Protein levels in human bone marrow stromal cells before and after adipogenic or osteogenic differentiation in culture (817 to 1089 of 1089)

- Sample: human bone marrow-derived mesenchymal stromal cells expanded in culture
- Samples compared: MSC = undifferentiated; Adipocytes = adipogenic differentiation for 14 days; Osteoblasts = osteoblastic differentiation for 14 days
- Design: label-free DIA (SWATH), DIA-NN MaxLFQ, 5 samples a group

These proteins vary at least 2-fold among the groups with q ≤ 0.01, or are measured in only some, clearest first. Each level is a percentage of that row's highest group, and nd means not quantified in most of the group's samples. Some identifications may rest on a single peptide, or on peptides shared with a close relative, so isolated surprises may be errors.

- VKORC1L1, Vitamin K epoxide reductase complex subunit 1-like protein 1	MSC = 45, Adipocytes = 100, Osteoblasts = 47
- IVD, Isovaleryl-CoA dehydrogenase, mitochondrial	MSC = 57, Adipocytes = 100, Osteoblasts = 48
- STRAP, Serine-threonine kinase receptor-associated protein	MSC = 100, Adipocytes = 48, Osteoblasts = 76
- SLC27A1, Long-chain fatty acid transport protein 1	MSC = 43, Adipocytes = 100, Osteoblasts = 64
- BCL2L1, Bcl-2-like protein 1	MSC = 39, Adipocytes = 84, Osteoblasts = 100
- PLD3, 5'-3' exonuclease PLD3	MSC = 100, Adipocytes = 72, Osteoblasts = 48
- ATP1B1, Sodium/potassium-transporting ATPase subunit beta-1	MSC = 44, Adipocytes = 40, Osteoblasts = 100
- CPSF6, Cleavage and polyadenylation specificity factor subunit 6	MSC = 100, Adipocytes = 48, Osteoblasts = 96
- GGH, Gamma-glutamyl hydrolase	MSC = 100, Adipocytes = 43, Osteoblasts = 65
- MRPL46, Large ribosomal subunit protein mL46	MSC = 47, Adipocytes = 100, Osteoblasts = 50
- QPCTL, Glutaminyl-peptide cyclotransferase-like protein	MSC = 50, Adipocytes = 100, Osteoblasts = 43
- RMDN3, Regulator of microtubule dynamics protein 3	MSC = 46, Adipocytes = 100, Osteoblasts = 46
- CERCAM, Inactive glycosyltransferase 25 family member 3	MSC = 100, Adipocytes = 36, Osteoblasts = 40
- UGGT1, UDP-glucose:glycoprotein glucosyltransferase 1	MSC = 59, Adipocytes = 100, Osteoblasts = 47
- ARSB, Arylsulfatase B	MSC = 100, Adipocytes = 45, Osteoblasts = 50
- PSME3, Proteasome activator complex subunit 3	MSC = 100, Adipocytes = 40, Osteoblasts = 94
- ARL6IP5, PRA1 family protein 3	MSC = 48, Adipocytes = 100, Osteoblasts = 50
- PALLD, Palladin	MSC = 100, Adipocytes = 39, Osteoblasts = 74
- RAB13, Ras-related protein Rab-13	MSC = 43, Adipocytes = 100, Osteoblasts = 46
- TMEM258, Dolichyl-diphosphooligosaccharide--protein glycosyltransferase subunit TMEM258	MSC = 48, Adipocytes = 100, Osteoblasts = 64
- TSG101, Tumor susceptibility gene 101 protein	MSC = 100, Adipocytes = 44, Osteoblasts = 91
- SKIC8, Superkiller complex protein 8	MSC = 100, Adipocytes = 44, Osteoblasts = 95
- MOGS, Mannosyl-oligosaccharide glucosidase	MSC = 50, Adipocytes = 100, Osteoblasts = 55
- TMEM65, Transmembrane protein 65	MSC = 49, Adipocytes = 100, Osteoblasts = 41
- PRPF31, U4/U6 small nuclear ribonucleoprotein Prp31	MSC = 84, Adipocytes = 49, Osteoblasts = 100
- MT-CYB, Cytochrome b	MSC = 43, Adipocytes = 100, Osteoblasts = 69
- IPO9, Importin-9	MSC = 82, Adipocytes = 39, Osteoblasts = 100
- PSMB2, Proteasome subunit beta type-2	MSC = 100, Adipocytes = 50, Osteoblasts = 74
- DDX42, ATP-dependent RNA helicase DDX42	MSC = 77, Adipocytes = 40, Osteoblasts = 100
- EBP, 3-beta-hydroxysteroid-Delta(8),Delta(7)-isomerase	MSC = 44, Adipocytes = 100, Osteoblasts = 90
- CORO1C, Coronin-1C	MSC = 100, Adipocytes = 46, Osteoblasts = 56
- DGKA, Diacylglycerol kinase alpha	MSC = 76, Adipocytes = 43, Osteoblasts = 100
- TAP1, Antigen peptide transporter 1	MSC = 45, Adipocytes = 100, Osteoblasts = 61
- ETFA, Electron transfer flavoprotein subunit alpha, mitochondrial	MSC = 60, Adipocytes = 100, Osteoblasts = 45
- MRPL45, Large ribosomal subunit protein mL45	MSC = 49, Adipocytes = 100, Osteoblasts = 57
- BCAT2, Branched-chain-amino-acid aminotransferase, mitochondrial	MSC = 48, Adipocytes = 100, Osteoblasts = 79
- TMBIM1, Protein lifeguard 3	MSC = 47, Adipocytes = 100, Osteoblasts = 43
- PPP6C, Serine/threonine-protein phosphatase 6 catalytic subunit	MSC = 90, Adipocytes = 43, Osteoblasts = 100
- SGCE, Epsilon-sarcoglycan	MSC = 49, Adipocytes = 100, Osteoblasts = 46
- MRPL44, Large ribosomal subunit protein mL44	MSC = 51, Adipocytes = 100, Osteoblasts = 44
- SH3GL1, Endophilin-A2	MSC = 99, Adipocytes = 47, Osteoblasts = 100
- MFF, Mitochondrial fission factor	MSC = 73, Adipocytes = 100, Osteoblasts = 46
- HMOX2, Heme oxygenase 2	MSC = 35, Adipocytes = 100, Osteoblasts = 51
- NSDHL, Sterol-4-alpha-carboxylate 3-dehydrogenase, decarboxylating	MSC = 43, Adipocytes = 100, Osteoblasts = 69
- ESD, S-formylglutathione hydrolase	MSC = 66, Adipocytes = 47, Osteoblasts = 100
- ACADSB, Short/branched chain specific acyl-CoA dehydrogenase, mitochondrial	MSC = 50, Adipocytes = 100, Osteoblasts = 46
- PRNP, Major prion protein	MSC = 100, Adipocytes = 60, Osteoblasts = 44
- MRPL23, Large ribosomal subunit protein uL23m	MSC = 42, Adipocytes = 100, Osteoblasts = 60
- EPDR1, Mammalian ependymin-related protein 1	MSC = 100, Adipocytes = 60, Osteoblasts = 42
- DHRS7B, Dehydrogenase/reductase SDR family member 7B	MSC = 46, Adipocytes = 100, Osteoblasts = 58
- GNAI1, Guanine nucleotide-binding protein G(i) subunit alpha-1	MSC = 54, Adipocytes = 100, Osteoblasts = 34
- SLC30A9, Proton-coupled zinc antiporter SLC30A9, mitochondrial	MSC = 50, Adipocytes = 100, Osteoblasts = 38
- ODR4, Protein odr-4 homolog	MSC = 49, Adipocytes = 100, Osteoblasts = 52
- DPM1, Dolichol-phosphate mannosyltransferase subunit 1	MSC = 46, Adipocytes = 100, Osteoblasts = 81
- RPL34, Large ribosomal subunit protein eL34	MSC = 43, Adipocytes = 97, Osteoblasts = 100
- RPL13, Large ribosomal subunit protein eL13	MSC = 42, Adipocytes = 90, Osteoblasts = 100
- PITPNB, Phosphatidylinositol transfer protein beta isoform	MSC = 88, Adipocytes = 35, Osteoblasts = 100
- EPN1, Epsin-1	MSC = 100, Adipocytes = 59, Osteoblasts = 42
- HTRA2, Serine protease HTRA2, mitochondrial	MSC = 45, Adipocytes = 100, Osteoblasts = 38
- HDLBP, Vigilin	MSC = 64, Adipocytes = 34, Osteoblasts = 100
- EIF4G3, Eukaryotic translation initiation factor 4 gamma 3	MSC = 100, Adipocytes = 45, Osteoblasts = 84
- MRPL3, Large ribosomal subunit protein uL3m	MSC = 49, Adipocytes = 100, Osteoblasts = 48
- RBBP7, Histone-binding protein RBBP7	MSC = 64, Adipocytes = 45, Osteoblasts = 100
- UBE2I, SUMO-conjugating enzyme UBC9	MSC = 50, Adipocytes = 44, Osteoblasts = 100
- CHMP2A, Charged multivesicular body protein 2a	MSC = 100, Adipocytes = 47, Osteoblasts = 80
- PDIA5, Protein disulfide-isomerase A5	MSC = 44, Adipocytes = 65, Osteoblasts = 100
- SF3A1, Splicing factor 3A subunit 1	MSC = 100, Adipocytes = 46, Osteoblasts = 89
- MMUT, Methylmalonyl-CoA mutase, mitochondrial	MSC = 49, Adipocytes = 100, Osteoblasts = 45
- SCRN1, Secernin-1	MSC = 100, Adipocytes = 41, Osteoblasts = 86
- PPM1F, Protein phosphatase 1F	MSC = 79, Adipocytes = 36, Osteoblasts = 100
- GPI, Glucose-6-phosphate isomerase	MSC = 100, Adipocytes = 47, Osteoblasts = 58
- UBE2V1, Ubiquitin-conjugating enzyme E2 variant 1	MSC = 91, Adipocytes = 43, Osteoblasts = 100
- NCLN, BOS complex subunit NCLN	MSC = 49, Adipocytes = 100, Osteoblasts = 72
- COL12A1, Collagen alpha-1(XII) chain	MSC = 53, Adipocytes = 48, Osteoblasts = 100
- ANXA6, Annexin A6	MSC = 38, Adipocytes = 100, Osteoblasts = 97
- CTSB, Cathepsin B	MSC = 100, Adipocytes = 48, Osteoblasts = 66
- TIMM22, Mitochondrial import inner membrane translocase subunit Tim22	MSC = 35, Adipocytes = 100, Osteoblasts = 39
- RTN3, Reticulon-3	MSC = 60, Adipocytes = 100, Osteoblasts = 46
- BZW2, eIF5-mimic protein 1	MSC = 69, Adipocytes = 48, Osteoblasts = 100
- MAP1S, Microtubule-associated protein 1S	MSC = 100, Adipocytes = 41, Osteoblasts = 79
- SLK, STE20-like serine/threonine-protein kinase	MSC = 95, Adipocytes = 48, Osteoblasts = 100
- MYO9B, Unconventional myosin-IXb	MSC = 100, Adipocytes = 46, Osteoblasts = 100
- RPL32, Large ribosomal subunit protein eL32	MSC = 43, Adipocytes = 69, Osteoblasts = 100
- GNS, N-acetylglucosamine-6-sulfatase	MSC = 100, Adipocytes = 48, Osteoblasts = 66
- RECQL, ATP-dependent DNA helicase Q1	MSC = 63, Adipocytes = 44, Osteoblasts = 100
- MRPL22, Large ribosomal subunit protein uL22m	MSC = 43, Adipocytes = 100, Osteoblasts = 57
- SCPEP1, Retinoid-inducible serine carboxypeptidase	MSC = 37, Adipocytes = 100, Osteoblasts = 61
- SGCB, Beta-sarcoglycan	MSC = 61, Adipocytes = 100, Osteoblasts = 45
- S100A11, Protein S100-A11	MSC = 39, Adipocytes = 56, Osteoblasts = 100
- DPM3, Dolichol-phosphate mannosyltransferase subunit 3	MSC = 48, Adipocytes = 100, Osteoblasts = 68
- RPF2, Ribosome production factor 2 homolog	MSC = 35, Adipocytes = 100, Osteoblasts = 77
- PDP1, [Pyruvate dehydrogenase [acetyl-transferring]]-phosphatase 1, mitochondrial	MSC = 47, Adipocytes = 100, Osteoblasts = 42
- IAH1, Isoamyl acetate-hydrolyzing esterase 1 homolog	MSC = 100, Adipocytes = 47, Osteoblasts = 84
- CAV2, Caveolin-2	MSC = 45, Adipocytes = 100, Osteoblasts = 47
- SNX1, Sorting nexin-1	MSC = 100, Adipocytes = 45, Osteoblasts = 75
- PXDN, Peroxidasin homolog	MSC = 34, Adipocytes = 100, Osteoblasts = 54
- ME2, NAD-dependent malic enzyme, mitochondrial	MSC = 100, Adipocytes = 95, Osteoblasts = 49
- EIF4H, Eukaryotic translation initiation factor 4H	MSC = 100, Adipocytes = 46, Osteoblasts = 88
- ATP2B4, Plasma membrane calcium-transporting ATPase 4	MSC = 76, Adipocytes = 100, Osteoblasts = 49
- POLR2C, DNA-directed RNA polymerase II subunit RPB3	MSC = 100, Adipocytes = 39, Osteoblasts = 94
- STRN3, Striatin-3	MSC = 100, Adipocytes = 52, Osteoblasts = 45
- UBA6, Ubiquitin-like modifier-activating enzyme 6	MSC = 100, Adipocytes = 39, Osteoblasts = 76
- NUCB2, Nucleobindin-2	MSC = 100, Adipocytes = 57, Osteoblasts = 48
- TWF2, Twinfilin-2	MSC = 100, Adipocytes = 50, Osteoblasts = 84
- TUBA4A, Tubulin alpha-4A chain	MSC = 87, Adipocytes = 100, Osteoblasts = 43
- MRPL19, Large ribosomal subunit protein bL19m	MSC = 44, Adipocytes = 100, Osteoblasts = 55
- RDH14, Retinol dehydrogenase 14	MSC = 57, Adipocytes = 100, Osteoblasts = 45
- AMPD2, AMP deaminase 2	MSC = 100, Adipocytes = 46, Osteoblasts = 60
- ATG3, Ubiquitin-like-conjugating enzyme ATG3	MSC = 97, Adipocytes = 50, Osteoblasts = 100
- ADRM1, Proteasomal ubiquitin receptor ADRM1	MSC = 100, Adipocytes = 46, Osteoblasts = 65
- PAFAH1B2, Platelet-activating factor acetylhydrolase IB subunit alpha2	MSC = 100, Adipocytes = 46, Osteoblasts = 87
- GHDC, GH3 domain-containing protein	MSC = 40, Adipocytes = 100, Osteoblasts = 49
- VPS26A, Vacuolar protein sorting-associated protein 26A	MSC = 100, Adipocytes = 49, Osteoblasts = 84
- GFUS, GDP-L-fucose synthase	MSC = 93, Adipocytes = 47, Osteoblasts = 100
- MRPS9, Small ribosomal subunit protein uS9m	MSC = 49, Adipocytes = 100, Osteoblasts = 51
- MRPL4, Large ribosomal subunit protein uL4m	MSC = 50, Adipocytes = 100, Osteoblasts = 47
- NHLRC2, NHL repeat-containing protein 2	MSC = 68, Adipocytes = 42, Osteoblasts = 100
- ECH1, Delta(3,5)-Delta(2,4)-dienoyl-CoA isomerase, mitochondrial	MSC = 52, Adipocytes = 100, Osteoblasts = 46
- RPS8, Small ribosomal subunit protein eS8	MSC = 48, Adipocytes = 81, Osteoblasts = 100
- MRPS18A, Large ribosomal subunit protein mL66	MSC = 38, Adipocytes = 100, Osteoblasts = 54
- EIF3D, Eukaryotic translation initiation factor 3 subunit D	MSC = 79, Adipocytes = 40, Osteoblasts = 100
- CD82, CD82 antigen	MSC = 39, Adipocytes = 72, Osteoblasts = 100
- EIF5A, Eukaryotic translation initiation factor 5A-1	MSC = 77, Adipocytes = 46, Osteoblasts = 100
- DYNC1I2, Cytoplasmic dynein 1 intermediate chain 2	MSC = 100, Adipocytes = 46, Osteoblasts = 68
- PTGIS, Prostacyclin synthase	MSC = 100, Adipocytes = 42, Osteoblasts = 54
- RHOT1, Mitochondrial Rho GTPase 1	MSC = 45, Adipocytes = 100, Osteoblasts = 51
- NUP54, Nucleoporin p54	MSC = 100, Adipocytes = 48, Osteoblasts = 77
- CDC42BPB, Serine/threonine-protein kinase MRCK beta	MSC = 100, Adipocytes = 46, Osteoblasts = 81
- THY1, Thy-1 membrane glycoprotein	MSC = 89, Adipocytes = 100, Osteoblasts = 43
- LRRC47, Leucine-rich repeat-containing protein 47	MSC = 84, Adipocytes = 50, Osteoblasts = 100
- PIGU, GPI-anchor transamidase component PIGU	MSC = 46, Adipocytes = 100, Osteoblasts = 87
- ECHS1, Enoyl-CoA hydratase, mitochondrial	MSC = 56, Adipocytes = 100, Osteoblasts = 50
- COX7A2, Cytochrome c oxidase subunit 7A2, mitochondrial	MSC = 39, Adipocytes = 100, Osteoblasts = 69
- MRPL9, Large ribosomal subunit protein bL9m	MSC = 50, Adipocytes = 100, Osteoblasts = 53
- CSK, Tyrosine-protein kinase CSK	MSC = 92, Adipocytes = 48, Osteoblasts = 100
- EMP3, Epithelial membrane protein 3	MSC = 100, Adipocytes = 44, Osteoblasts = 71
- DBN1, Drebrin	MSC = 100, Adipocytes = 46, Osteoblasts = 55
- PDGFRB, Platelet-derived growth factor receptor beta	MSC = 62, Adipocytes = 100, Osteoblasts = 49
- SBDS, Ribosome maturation protein SBDS	MSC = 67, Adipocytes = 44, Osteoblasts = 100
- DDAH1, N(G),N(G)-dimethylarginine dimethylaminohydrolase 1	MSC = 43, Adipocytes = 58, Osteoblasts = 100
- ANXA4, Annexin A4	MSC = 39, Adipocytes = 84, Osteoblasts = 100
- HMOX1, Heme oxygenase 1	MSC = 58, Adipocytes = 100, Osteoblasts = 43
- ADPGK, ADP-dependent glucokinase	MSC = 49, Adipocytes = 100, Osteoblasts = 63
- CD59, CD59 glycoprotein	MSC = 100, Adipocytes = 86, Osteoblasts = 41
- RDH13, Retinol dehydrogenase 13	MSC = 46, Adipocytes = 100, Osteoblasts = 46
- MYG1, MYG1 exonuclease	MSC = 100, Adipocytes = 49, Osteoblasts = 73
- CNPY2, Protein canopy homolog 2	MSC = 79, Adipocytes = 100, Osteoblasts = 48
- FKBP10, Peptidyl-prolyl cis-trans isomerase FKBP10	MSC = 87, Adipocytes = 100, Osteoblasts = 48
- SGTA, Small glutamine-rich tetratricopeptide repeat-containing protein alpha	MSC = 66, Adipocytes = 40, Osteoblasts = 100
- UFSP2, Ufm1-specific protease 2	MSC = 37, Adipocytes = 100, Osteoblasts = 43
- QNG1, Queuosine 5'-phosphate N-glycosylase/hydrolase	MSC = 45, Adipocytes = 56, Osteoblasts = 100
- RPL18, Large ribosomal subunit protein eL18	MSC = 39, Adipocytes = 83, Osteoblasts = 100
- RPL3, Large ribosomal subunit protein uL3	MSC = 46, Adipocytes = 90, Osteoblasts = 100
- ACAA1, 3-ketoacyl-CoA thiolase, peroxisomal	MSC = 45, Adipocytes = 100, Osteoblasts = 53
- OTUB1, Ubiquitin thioesterase OTUB1	MSC = 92, Adipocytes = 49, Osteoblasts = 100
- CLINT1, Clathrin interactor 1	MSC = 100, Adipocytes = 47, Osteoblasts = 67
- SSR4, Translocon-associated protein subunit delta	MSC = 48, Adipocytes = 100, Osteoblasts = 75
- LBR, Delta(14)-sterol reductase LBR	MSC = 47, Adipocytes = 100, Osteoblasts = 81
- BCAP29, B-cell receptor-associated protein 29	MSC = 44, Adipocytes = 100, Osteoblasts = 60
- RPL7, Large ribosomal subunit protein uL30	MSC = 42, Adipocytes = 81, Osteoblasts = 100
- APOO, MICOS complex subunit MIC26	MSC = 59, Adipocytes = 100, Osteoblasts = 48
- NAGA, Alpha-N-acetylgalactosaminidase	MSC = 100, Adipocytes = 58, Osteoblasts = 47
- CLN5, Bis(monoacylglycero)phosphate synthase CLN5	MSC = 100, Adipocytes = 75, Osteoblasts = 43
- SNX6, Sorting nexin-6	MSC = 100, Adipocytes = 50, Osteoblasts = 84
- MICAL1, [F-actin]-monooxygenase MICAL1	MSC = 51, Adipocytes = 40, Osteoblasts = 100
- LTA4H, Leukotriene A-4 hydrolase	MSC = 90, Adipocytes = 45, Osteoblasts = 100
- RAP1GDS1, Rap1 GTPase-GDP dissociation stimulator 1	MSC = 100, Adipocytes = 43, Osteoblasts = 66
- LPP, Lipoma-preferred partner	MSC = 100, Adipocytes = 41, Osteoblasts = 67
- TUBB3, Tubulin beta-3 chain	MSC = 100, Adipocytes = 47, Osteoblasts = 59
- BAG3, BAG family molecular chaperone regulator 3	MSC = 100, Adipocytes = 38, Osteoblasts = 62
- SEC24D, Protein transport protein Sec24D	MSC = 94, Adipocytes = 47, Osteoblasts = 100
- SLC17A5, Sialin	MSC = 42, Adipocytes = 67, Osteoblasts = 100
- LSM4, U6 snRNA-associated Sm-like protein LSm4	MSC = 100, Adipocytes = 47, Osteoblasts = 96
- SLC12A4, Solute carrier family 12 member 4	MSC = 64, Adipocytes = 100, Osteoblasts = 49
- OGT, UDP-N-acetylglucosamine--peptide N-acetylglucosaminyltransferase 110 kDa subunit	MSC = 100, Adipocytes = 48, Osteoblasts = 87
- TXNDC17, Thioredoxin domain-containing protein 17	MSC = 62, Adipocytes = 43, Osteoblasts = 100
- SNX27, Sorting nexin-27	MSC = 100, Adipocytes = 45, Osteoblasts = 91
- AGL, Glycogen debranching enzyme	MSC = 100, Adipocytes = 49, Osteoblasts = 75
- GPAA1, GPI-anchor transamidase component GPAA1	MSC = 43, Adipocytes = 100, Osteoblasts = 64
- CCDC90B, Coiled-coil domain-containing protein 90B, mitochondrial	MSC = 50, Adipocytes = 100, Osteoblasts = 39
- UGGT2, UDP-glucose:glycoprotein glucosyltransferase 2	MSC = 56, Adipocytes = 100, Osteoblasts = 44
- ME1, NADP-dependent malic enzyme	MSC = 100, Adipocytes = 68, Osteoblasts = 41
- CDC42BPA, Serine/threonine-protein kinase MRCK alpha	MSC = 100, Adipocytes = 53, Osteoblasts = 44
- VMP1, Vacuole membrane protein 1	MSC = 52, Adipocytes = 100, Osteoblasts = 50
- NECAP2, Adaptin ear-binding coat-associated protein 2	MSC = 100, Adipocytes = 42, Osteoblasts = 70
- ATP6V1C1, V-type proton ATPase subunit C 1	MSC = 91, Adipocytes = 48, Osteoblasts = 100
- PGLS, 6-phosphogluconolactonase	MSC = 92, Adipocytes = 48, Osteoblasts = 100
- PGD, 6-phosphogluconate dehydrogenase, decarboxylating	MSC = 57, Adipocytes = 100, Osteoblasts = 47
- TUBA4B, Tubulin-like protein alpha-4B	MSC = 100, Adipocytes = 49, Osteoblasts = 78
- BDH2, Dehydrogenase/reductase SDR family member 6	MSC = 62, Adipocytes = 46, Osteoblasts = 100
- PGM2, Phosphopentomutase	MSC = 66, Adipocytes = 44, Osteoblasts = 100
- IDH2, Isocitrate dehydrogenase [NADP], mitochondrial	MSC = 46, Adipocytes = 100, Osteoblasts = 62
- REEP5, Receptor expression-enhancing protein 5	MSC = 60, Adipocytes = 100, Osteoblasts = 46
- NAGLU, Alpha-N-acetylglucosaminidase	MSC = 100, Adipocytes = 61, Osteoblasts = 39
- ALDH16A1, Aldehyde dehydrogenase family 16 member A1	MSC = 87, Adipocytes = 47, Osteoblasts = 100
- CBX3, Chromobox protein homolog 3	MSC = 70, Adipocytes = 47, Osteoblasts = 100
- GMPPB, Mannose-1-phosphate guanylyltransferase catalytic subunit beta	MSC = 100, Adipocytes = 49, Osteoblasts = 76
- IDUA, Alpha-L-iduronidase	MSC = 100, Adipocytes = 45, Osteoblasts = 68
- HEXA, Beta-hexosaminidase subunit alpha	MSC = 100, Adipocytes = 49, Osteoblasts = 54
- PKD2, Polycystin-2	MSC = 100, Adipocytes = 54, Osteoblasts = 48
- EMC3, ER membrane protein complex subunit 3	MSC = 46, Adipocytes = 100, Osteoblasts = 58
- EIF3K, Eukaryotic translation initiation factor 3 subunit K	MSC = 76, Adipocytes = 48, Osteoblasts = 100
- POGLUT3, Protein O-glucosyltransferase 3	MSC = 45, Adipocytes = 49, Osteoblasts = 100
- SRPRB, Signal recognition particle receptor subunit beta	MSC = 48, Adipocytes = 100, Osteoblasts = 66
- ACVR1, Activin receptor type-1	MSC = 63, Adipocytes = 100, Osteoblasts = 42
- MYO1E, Unconventional myosin-Ie	MSC = 100, Adipocytes = 48, Osteoblasts = 85
- NAE1, NEDD8-activating enzyme E1 regulatory subunit	MSC = 95, Adipocytes = 49, Osteoblasts = 100
- EIF3I, Eukaryotic translation initiation factor 3 subunit I	MSC = 73, Adipocytes = 43, Osteoblasts = 100
- PA2G4, Proliferation-associated protein 2G4	MSC = 76, Adipocytes = 47, Osteoblasts = 100
- PPM1G, Protein phosphatase 1G	MSC = 84, Adipocytes = 46, Osteoblasts = 100
- CSRP2, Cysteine and glycine-rich protein 2	MSC = 100, Adipocytes = 46, Osteoblasts = 50
- RPL7A, Large ribosomal subunit protein eL8	MSC = 47, Adipocytes = 93, Osteoblasts = 100
- NAA15, N-alpha-acetyltransferase 15, NatA auxiliary subunit	MSC = 84, Adipocytes = 47, Osteoblasts = 100
- MRPL47, Large ribosomal subunit protein uL29m	MSC = 49, Adipocytes = 100, Osteoblasts = 43
- SRP54, Signal recognition particle subunit SRP54	MSC = 100, Adipocytes = 49, Osteoblasts = 90
- EIF3B, Eukaryotic translation initiation factor 3 subunit B	MSC = 78, Adipocytes = 44, Osteoblasts = 100
- RPL8, Large ribosomal subunit protein uL2	MSC = 47, Adipocytes = 88, Osteoblasts = 100
- PEX14, Peroxisomal membrane protein PEX14	MSC = 67, Adipocytes = 100, Osteoblasts = 48
- ACOX2, Peroxisomal acyl-coenzyme A oxidase 2	MSC = 43, Adipocytes = 100, Osteoblasts = 49
- RPL28, Large ribosomal subunit protein eL28	MSC = 48, Adipocytes = 98, Osteoblasts = 100
- MRPS11, Small ribosomal subunit protein uS11m	MSC = 46, Adipocytes = 100, Osteoblasts = 57
- WDR82, WD repeat-containing protein 82	MSC = 55, Adipocytes = 46, Osteoblasts = 100
- EDEM3, ER degradation-enhancing alpha-mannosidase-like protein 3	MSC = 60, Adipocytes = 100, Osteoblasts = 43
- ALG11, GDP-Man:Man(3)GlcNAc(2)-PP-Dol alpha-1,2-mannosyltransferase	MSC = 47, Adipocytes = 100, Osteoblasts = 49
- ABCD1, ATP-binding cassette sub-family D member 1	MSC = 44, Adipocytes = 100, Osteoblasts = 55
- LARS2, Leucine--tRNA ligase, mitochondrial	MSC = 45, Adipocytes = 100, Osteoblasts = 57
- ALG1, Chitobiosyldiphosphodolichol beta-mannosyltransferase	MSC = 46, Adipocytes = 100, Osteoblasts = 71
- CHID1, Chitinase domain-containing protein 1	MSC = 62, Adipocytes = 100, Osteoblasts = 44
- MRPL14, Large ribosomal subunit protein uL14m	MSC = 54, Adipocytes = 100, Osteoblasts = 48
- EPS8, Epidermal growth factor receptor kinase substrate 8	MSC = 46, Adipocytes = 74, Osteoblasts = 100
- TMED2, Transmembrane emp24 domain-containing protein 2	MSC = 49, Adipocytes = 100, Osteoblasts = 61
- RPS24, Small ribosomal subunit protein eS24	MSC = 44, Adipocytes = 86, Osteoblasts = 100
- MYO1D, Unconventional myosin-Id	MSC = 44, Adipocytes = 100, Osteoblasts = 60
- RPS26, Small ribosomal subunit protein eS26	MSC = 43, Adipocytes = 70, Osteoblasts = 100
- ARMC10, Armadillo repeat-containing protein 10	MSC = 44, Adipocytes = 100, Osteoblasts = 42
- CCNYL1, Cyclin-Y-like protein 1	MSC = 100, Adipocytes = 48, Osteoblasts = 72
- UNC45A, Protein unc-45 homolog A	MSC = 68, Adipocytes = 45, Osteoblasts = 100
- ALDH3B1, Aldehyde dehydrogenase family 3 member B1	MSC = 100, Adipocytes = 80, Osteoblasts = 48
- PAWR, PRKC apoptosis WT1 regulator protein	MSC = 100, Adipocytes = 48, Osteoblasts = 63
- AP1S1, AP-1 complex subunit sigma-1A	MSC = 100, Adipocytes = 43, Osteoblasts = 93
- SH3GLB1, Endophilin-B1	MSC = 100, Adipocytes = 48, Osteoblasts = 78
- TOM1, Target of Myb1 membrane trafficking protein	MSC = 100, Adipocytes = 49, Osteoblasts = 61
- MRPS17, Small ribosomal subunit protein uS17m	MSC = 61, Adipocytes = 100, Osteoblasts = 46
- ADAM17, Disintegrin and metalloproteinase domain-containing protein 17	MSC = 63, Adipocytes = 100, Osteoblasts = 49
- EEF1E1, Eukaryotic translation elongation factor 1 epsilon-1	MSC = 100, Adipocytes = 50, Osteoblasts = 76
- RNPEP, Aminopeptidase B	MSC = 76, Adipocytes = 46, Osteoblasts = 100
- WASHC3, WASH complex subunit 3	MSC = 100, Adipocytes = 45, Osteoblasts = 98
- PFKP, ATP-dependent 6-phosphofructokinase, platelet type	MSC = 100, Adipocytes = 47, Osteoblasts = 96
- DHX30, ATP-dependent RNA helicase DHX30	MSC = 48, Adipocytes = 100, Osteoblasts = 67
- RPTOR, Regulatory-associated protein of mTOR	MSC = 100, Adipocytes = 100, Osteoblasts = 47
- RPL10, Large ribosomal subunit protein uL16	MSC = 46, Adipocytes = 91, Osteoblasts = 100
- STXBP1, Syntaxin-binding protein 1	MSC = 100, Adipocytes = 90, Osteoblasts = 47
- FTH1, Ferritin heavy chain	MSC = 58, Adipocytes = 47, Osteoblasts = 100
- MINPP1, Multiple inositol polyphosphate phosphatase 1	MSC = 84, Adipocytes = 100, Osteoblasts = 45
- ITGB5, Integrin beta-5	MSC = 48, Adipocytes = 100, Osteoblasts = 54
- ENG, Endoglin	MSC = 100, Adipocytes = 86, Osteoblasts = 47
- MRPS25, Small ribosomal subunit protein mS25	MSC = 47, Adipocytes = 100, Osteoblasts = 59
- CUL2, Cullin-2	MSC = 88, Adipocytes = 49, Osteoblasts = 100
- AKR1B1, Aldo-keto reductase family 1 member B1	MSC = 75, Adipocytes = 48, Osteoblasts = 100
- YBX1, Y-box-binding protein 1	MSC = 96, Adipocytes = 47, Osteoblasts = 100
- RPS21, Small ribosomal subunit protein eS21	MSC = 74, Adipocytes = 49, Osteoblasts = 100
- COL5A1, Collagen alpha-1(V) chain	MSC = 100, Adipocytes = 82, Osteoblasts = 46
- MAP1B, Microtubule-associated protein 1B	MSC = 100, Adipocytes = 47, Osteoblasts = 56
- PON2, Serum paraoxonase/arylesterase 2	MSC = 47, Adipocytes = 100, Osteoblasts = 69
- MRPL58, Large ribosomal subunit protein mL62	MSC = 49, Adipocytes = 100, Osteoblasts = 52
- MT-CO1, Cytochrome c oxidase subunit 1	MSC = 48, Adipocytes = 100, Osteoblasts = 62
- RPL27, Large ribosomal subunit protein eL27	MSC = 47, Adipocytes = 93, Osteoblasts = 100
- EXOC5, Exocyst complex component 5	MSC = 100, Adipocytes = 49, Osteoblasts = 58
- EIF3M, Eukaryotic translation initiation factor 3 subunit M	MSC = 76, Adipocytes = 48, Osteoblasts = 100
- LSM12, Protein LSM12	MSC = 100, Adipocytes = 47, Osteoblasts = 81
- PMM2, Phosphomannomutase 2	MSC = 85, Adipocytes = 49, Osteoblasts = 100
- ATP6AP2, Renin receptor	MSC = 60, Adipocytes = 100, Osteoblasts = 49
- SSR1, Translocon-associated protein subunit alpha	MSC = 49, Adipocytes = 100, Osteoblasts = 80